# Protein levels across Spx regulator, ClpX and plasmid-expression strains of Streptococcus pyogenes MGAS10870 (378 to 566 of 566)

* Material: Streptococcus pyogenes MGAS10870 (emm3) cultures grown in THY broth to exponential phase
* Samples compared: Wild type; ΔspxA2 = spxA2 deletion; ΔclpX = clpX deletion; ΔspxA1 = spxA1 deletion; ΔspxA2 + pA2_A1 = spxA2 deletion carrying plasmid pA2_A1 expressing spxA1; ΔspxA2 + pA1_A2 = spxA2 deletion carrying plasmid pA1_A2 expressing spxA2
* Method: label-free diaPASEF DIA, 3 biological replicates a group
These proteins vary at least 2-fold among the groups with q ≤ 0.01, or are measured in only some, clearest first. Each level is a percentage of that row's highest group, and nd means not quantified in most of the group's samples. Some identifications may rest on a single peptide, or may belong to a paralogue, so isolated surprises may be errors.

gene_name	name	Wild type	ΔspxA2	ΔclpX	ΔspxA1	ΔspxA2 + pA2_A1	ΔspxA2 + pA1_A2
rplW	Large ribosomal subunit protein uL23	55	85	48	81	100	89
rpsF	Small ribosomal subunit protein bS6	40	59	45	59	100	52
SpyM3_0328	Uncharacterized protein	40	46	45	76	100	51
rpsQ	Small ribosomal subunit protein uS17	50	69	36	83	100	56
SpyM3_0816	DUF1836 domain-containing protein	95	33	100	72	37	45
ldh	L-lactate dehydrogenase	65	99	43	80	100	76
cysE	Serine acetyltransferase	63	43	100	76	82	29
lmb	Laminin-binding protein	nd	48	nd	24	100	75
mutL	DNA mismatch repair protein MutL	64	27	100	43	35	52
pepT	Peptidase T	67	61	100	72	54	42
SpyM3_0385	UDP-glucose 6-dehydrogenase	58	88	32	44	71	100
punA	Purine nucleoside phosphorylase	61	58	100	67	67	44
ung	Uracil-DNA glycosylase	100	61	83	71	37	54
SpyM3_1427	Phage protein	85	nd	25	27	nd	100
SpyM3_0085	DNA methylase adenine-specific domain-containing protein	33	77	52	74	100	54
SpyM3_1350	Putative cI-like repressor-phage-associated	34	47	57	54	100	53
SpyM3_0258	Putative spoU rRNA Methylase family protein	85	99	45	93	99	100
SpyM3_0193	Thiamine diphosphokinase	58	27	100	40	31	42
ciaH	histidine kinase	64	100	33	45	72	92
rpsJ	Small ribosomal subunit protein uS10	57	81	47	75	100	87
rplX	Large ribosomal subunit protein uL24	50	60	43	61	100	51
rpmG2	Large ribosomal subunit protein bL33B	81	74	57	41	73	100
ccpA	Catabolite control protein A	47	46	48	62	100	58
rplM	Large ribosomal subunit protein uL13	40	71	43	79	100	64
rpsG	Small ribosomal subunit protein uS7	52	72	41	91	100	64
SpyM3_0530	DUF2304 domain-containing protein	50	34	100	63	46	38
rpsK	Small ribosomal subunit protein uS11	59	55	42	78	100	66
SpyM3_0035	Putative acyltransferase	100	51	56	42	48	55
SpyM3_1610	BaiN-like insert domain-containing protein	70	100	28	65	64	84
SpyM3_1848	DUF4115 domain-containing protein	66	78	45	69	100	70
copY	Putative negative regulator of copper transport operon	nd	48	54	33	52	100
yidC2	Membrane protein insertase YidC 2	67	86	46	68	100	90
clpL	Putative ATP-dependent Clp proteinase (ATP-binding subunit)	59	42	100	60	53	38
SpyM3_1282	Cupin type-2 domain-containing protein	51	38	100	54	50	42
dppA	Surface lipoprotein DppA	95	45	66	100	63	49
rplN	Large ribosomal subunit protein uL14	75	85	46	77	100	82
rbfA	Ribosome-binding factor A	35	38	33	42	100	38
dut	dUTP diphosphatase	52	59	88	71	100	33
spoJ	Putative chromosome segregation protein	55	100	46	51	75	82
rmlD	dTDP-4-dehydrorhamnose reductase	78	52	100	86	51	46
comEB	Putative late competence protein required for DNA binding	43	57	73	64	100	48
prtS	Putative cell envelope proteinase	100	40	49	38	56	86
relA	GTP diphosphokinase	43	76	38	70	100	79
rplV	Large ribosomal subunit protein uL22	45	49	43	73	100	50
gyrA	DNA gyrase subunit A	47	82	65	73	100	76
SpyM3_1030	CBS domain-containing protein	42	100	64	91	88	88
rimM	Ribosome maturation factor RimM	83	93	44	68	83	100
fus	Elongation factor G	40	56	61	74	100	45
thyA	Thymidylate synthase	52	48	100	53	49	46
rplS	Large ribosomal subunit protein bL19	69	96	43	82	100	88
SpyM3_0438	HD/PDEase domain-containing protein	100	71	98	82	47	61
SpyM3_1281	Putative acetate kinase	nd	50	100	63	59	26
SpyM3_1708	Putative PTS system enzyme II A component	81	45	100	73	43	57
cspA	Major cold shock protein	57	55	39	36	69	100
lacB1	Galactose-6-phosphate isomerase subunit LacB 1	100	63	70	38	28	34
SpyM3_1661	DNA-damage-inducible protein J	58	55	100	88	77	43
phoU	Phosphate-specific transport system accessory protein PhoU	42	100	47	62	85	73
gpmA	2,3-bisphosphoglycerate-dependent phosphoglycerate mutase	56	81	44	79	100	69
rpsO	Small ribosomal subunit protein uS15	57	81	43	79	100	90
SpyM3_0231	Probable transcriptional regulatory protein SpyM3_0231	63	50	100	91	64	47
SpyM3_0269	Pseudouridine synthase	59	45	94	100	83	55
SpyM3_0555	Putative capsular polysaccharide biosynthesis regulatory protein	53	75	43	66	100	72
SpyM3_0813	Uncharacterized protein	62	33	100	36	50	41
topA	DNA topoisomerase 1	49	74	55	85	100	69
oppD	Putative oligopeptide ABC transporter, ATP-binding protein	83	93	50	73	98	100
SpyM3_1393	Nicotinate phosphoribosyltransferase	46	68	83	85	100	51
pflD	Putative pyruvate formate-lyase	64	37	100	65	40	53
eno	Enolase	50	63	80	100	83	54
rplI	Large ribosomal subunit protein bL9	43	65	55	58	100	54
pfkA	ATP-dependent 6-phosphofructokinase	51	68	68	89	100	47
SpyM3_0308	Thoeris anti-defense 2-like domain-containing protein	39	41	92	54	100	100
SpyM3_0168	carbonic anhydrase	99	79	100	62	42	63
SpyM3_1849	Zinc protease	76	49	100	70	41	54
SpyM3_1810	Bacteriocin	52	nd	100	31	29	48
SpyM3_0585	Transposase	61	80	59	60	100	40
rpsC	Small ribosomal subunit protein uS3	44	72	47	75	100	67
rpsI	Small ribosomal subunit protein uS9	52	61	44	75	100	58
rqcH	Rqc2 homolog RqcH	65	100	49	71	95	92
SpyM3_0345	Quorum-sensing system protein StcA	nd	100	29	54	43	nd
SpyM3_1826	Nudix hydrolase domain-containing protein	41	85	50	36	66	100
SpyM3_0261	UPF0154 protein SpyM3_0261	74	49	100	85	79	45
rpsM	Small ribosomal subunit protein uS13	52	68	45	82	100	65
SpyM3_1250	Putative recombination protein-phage-associated	62	36	100	42	43	93
rnmV	Ribonuclease M5	89	87	46	97	100	75
dnaK	Chaperone protein DnaK	56	61	73	68	100	44
SpyM3_0033	protein-tyrosine-phosphatase	82	95	36	51	49	100
SpyM3_1422	Phage protein	nd	nd	100	32	nd	nd
rpmD	Large ribosomal subunit protein uL30	68	65	54	41	70	100
infC	Translation initiation factor IF-3	56	68	46	91	100	62
ruvA	Holliday junction branch migration complex subunit RuvA	38	53	100	82	68	51
nadK	NAD kinase	57	48	92	100	85	52
rsfS	Ribosomal silencing factor RsfS	53	52	88	100	86	44
SpyM3_0164	Putative ABC transporter ATP-binding/membrane spanning protein	78	95	39	35	46	100
SpyM3_0842	UPF0122 protein SpyM3_0842	58	100	39	70	78	53
mga	M protein trans-acting positive regulator, multi-gene activator	52	48	100	63	62	51
rplC	Large ribosomal subunit protein uL3	56	67	48	82	100	51
rplB	Large ribosomal subunit protein uL2	57	64	46	75	100	62
rpmI	Large ribosomal subunit protein bL35	61	55	46	64	100	47
rpsR	Small ribosomal subunit protein bS18	63	63	39	72	100	48
SpyM3_0620	Putative ABC transporter (Permease)	nd	nd	100	32	nd	nd
SpyM3_1366	Putative two-component response regulator	90	51	100	55	43	53
xseA	Exodeoxyribonuclease 7 large subunit	100	49	78	50	55	61
prs1	Ribose-phosphate pyrophosphokinase 1	41	86	82	100	82	71
rpsZ	Small ribosomal subunit protein uS14B	100	71	34	46	86	48
SpyM3_1854	Uncharacterized protein	69	46	100	100	100	49
aroB	3-dehydroquinate synthase	41	100	54	47	72	82
rpsD	Small ribosomal subunit protein uS4	58	78	46	84	100	70
rpsL	Small ribosomal subunit protein uS12	47	49	48	73	100	53
sepF	Cell division protein SepF	63	46	100	68	66	52
hprK	HPr kinase/phosphorylase	66	73	100	80	80	48
SpyM3_1040	PrsW family intramembrane metalloprotease	100	nd	80	44	nd	nd
acoC	Dihydrolipoamide acetyltransferase component of pyruvate dehydrogenase complex	60	45	100	62	76	48
asnS	Asparagine--tRNA ligase	63	100	36	68	67	84
rpsH	Small ribosomal subunit protein uS8	68	85	46	83	100	72
SpyM3_0266	Tyrosine recombinase XerD-like	70	54	100	87	50	39
ftsY	Signal recognition particle receptor FtsY	71	44	100	52	42	43
SpyM3_0427	Transcobalamin-like C-terminal domain-containing protein	43	37	100	39	36	52
SpyM3_0265	CBS domain-containing protein	41	61	100	61	52	50
SpyM3_0357	Permease	95	75	42	72	100	90
SpyM3_0399	Hydrolase	59	42	100	55	37	58
mapZ	Mid-cell-anchored protein Z	61	39	100	65	54	62
rpoE	Probable DNA-directed RNA polymerase subunit delta	100	63	64	44	71	95
rpoY	DNA-directed RNA polymerase subunit epsilon	48	57	100	70	92	73
pyrF	Orotidine 5'-phosphate decarboxylase	68	72	40	78	100	56
SpyM3_1736	Putative ATP-binding cassette transporter protein	68	100	73	37	58	77
ciaR	Putative DNA-binding response regulator	40	100	40	44	71	87
yesN	Putative two-component response regulator	100	34	92	36	35	40
rpsU	Small ribosomal subunit protein bS21	68	54	46	65	100	57
folD	Bifunctional protein FolD	79	100	47	72	75	74
proC	Pyrroline-5-carboxylate reductase	37	50	100	67	52	53
SpyM3_0400	Hydrolase	64	46	100	51	46	71
SpyM3_0575	Ferredoxin--NADP reductase	76	93	49	60	100	74
SpyM3_0449	Putative sugar-phosphate isomerase	100	55	87	79	87	45
SpyM3_1460	Putative ABC transporter (ATP-binding protein)	100	79	74	37	35	91
nusG	Transcription termination/antitermination protein NusG	51	100	43	62	99	69
nagB	Glucosamine-6-phosphate deaminase	53	69	40	52	59	100
mtsA	Iron ABC transporter substrate-binding lipoprotein MtsA	50	77	68	75	100	72
polC	DNA polymerase III polC-type	67	40	100	45	45	52
dnaX	DNA-directed DNA polymerase	92	42	100	43	40	47
SpyM3_0641	DnaD domain-containing protein	100	35	68	39	53	68
SpyM3_0229	Methyltransferase domain-containing protein	51	39	38	48	100	55
mtsB	ATP-binding protein MtsB, ABC transporter (ATP-binding protein)	47	75	100	88	70	73
rpsS	Small ribosomal subunit protein uS19	49	64	46	86	100	50
dexS	Alpha,alpha-phosphotrehalase	65	87	47	45	50	100
recD	ATP-dependent RecD2 DNA helicase	100	84	70	60	38	89
SpyM3_1670	Secreted protein	100	55	51	45	60	78
fhs1	Formate--tetrahydrofolate ligase 1	100	92	89	50	54	77
SpyM3_1793	Putative oxidoreductase	52	55	50	100	95	57
SpyM3_1470	UPF0291 protein SpyM3_1470	55	39	68	85	100	78
divIVA	Putative cell-division initiation protein	57	54	70	61	100	48
SpyM3_0781	cysteine desulfurase	51	54	100	91	99	49
rpmJ	Large ribosomal subunit protein bL36	69	54	41	51	100	56
ssb	Single-stranded DNA-binding protein	58	75	65	66	100	50
SpyM3_1514	Uncharacterized protein	89	69	100	90	54	48
SpyM3_1398	Putative amino acid ABC transproter (Permease protein)	100	50	56	80	67	57
rgpCc	Transport permease protein	100	61	95	72	40	64
spf	Putative ferric uptake regulator	58	58	100	74	91	47
fba	Fructose-bisphosphate aldolase	49	65	58	65	100	55
rpmG3	Large ribosomal subunit protein bL33C	61	66	46	75	100	70
scrR	Putative sucrose operon repressor	76	63	44	60	100	70
SpyM3_0868	Putative ABC transporter (Lipoprotein)	54	57	48	73	100	60
radA	DNA repair protein RadA	68	49	100	58	43	52
clpP	ATP-dependent Clp protease proteolytic subunit	43	43	100	54	40	48
SpyM3_0870	Methyltransferase small domain-containing protein	100	94	45	90	70	83
SpyM3_1386	Putative N6-adenine-specific DNA methylase	54	56	45	74	100	64
purD	Phosphoribosylamine--glycine ligase	100	88	42	84	98	91
SpyM3_1368	Uncharacterized protein	nd	nd	100	85	41	nd
grpE	Protein GrpE	57	72	75	69	100	45
SpyM3_0415	Gas vesicle protein	56	44	100	56	65	50
pth	Peptidyl-tRNA hydrolase	74	100	50	82	96	92
SpyM3_1534	Putative N-acetyl-muramidase	79	51	100	58	47	60
priA	Replication restart protein PriA	80	100	46	75	89	71
cadA	Putative heavy metal/cadmium-transporting ATPase	47	100	98	60	72	61
oppC	Putative oligopeptide permease	60	84	48	45	69	100
SpyM3_0152	Metallo-beta-lactamase domain-containing protein	81	57	100	65	57	49
SpyM3_0747	Putative periplasmic-iron-binding protein	45	59	68	58	45	100
nadD	Probable nicotinate-nucleotide adenylyltransferase	100	48	95	87	86	76
SpyM3_0356	Permease	100	85	45	54	67	74
SpyM3_0463	Putative gluconeogenesis factor	68	77	100	89	44	63
SpyM3_1092	Uncharacterized protein	58	53	100	71	63	45
dtd	D-aminoacyl-tRNA deacylase	73	100	49	53	49	73
murF	UDP-N-acetylmuramoyl-tripeptide--D-alanyl-D-alanine ligase	70	100	47	59	63	90
potB	Putative spermidine/putrescine ABC transporter (Permease protein)	96	71	49	65	55	100
fruR	Putative fructose operon transcriptional repressor	82	89	97	98	48	100
deoC	Deoxyribose-phosphate aldolase	82	56	100	69	50	66
rpmE2	Large ribosomal subunit protein bL31B	50	67	57	64	100	67
aroD	3-dehydroquinate dehydratase	64	83	50	73	86	100
SpyM3_0619	Putative ABC transporter (Binding protein)	93	48	100	68	72	75
clpX	ATP-dependent Clp protease ATP-binding subunit ClpX	86	74	nd	100	67	62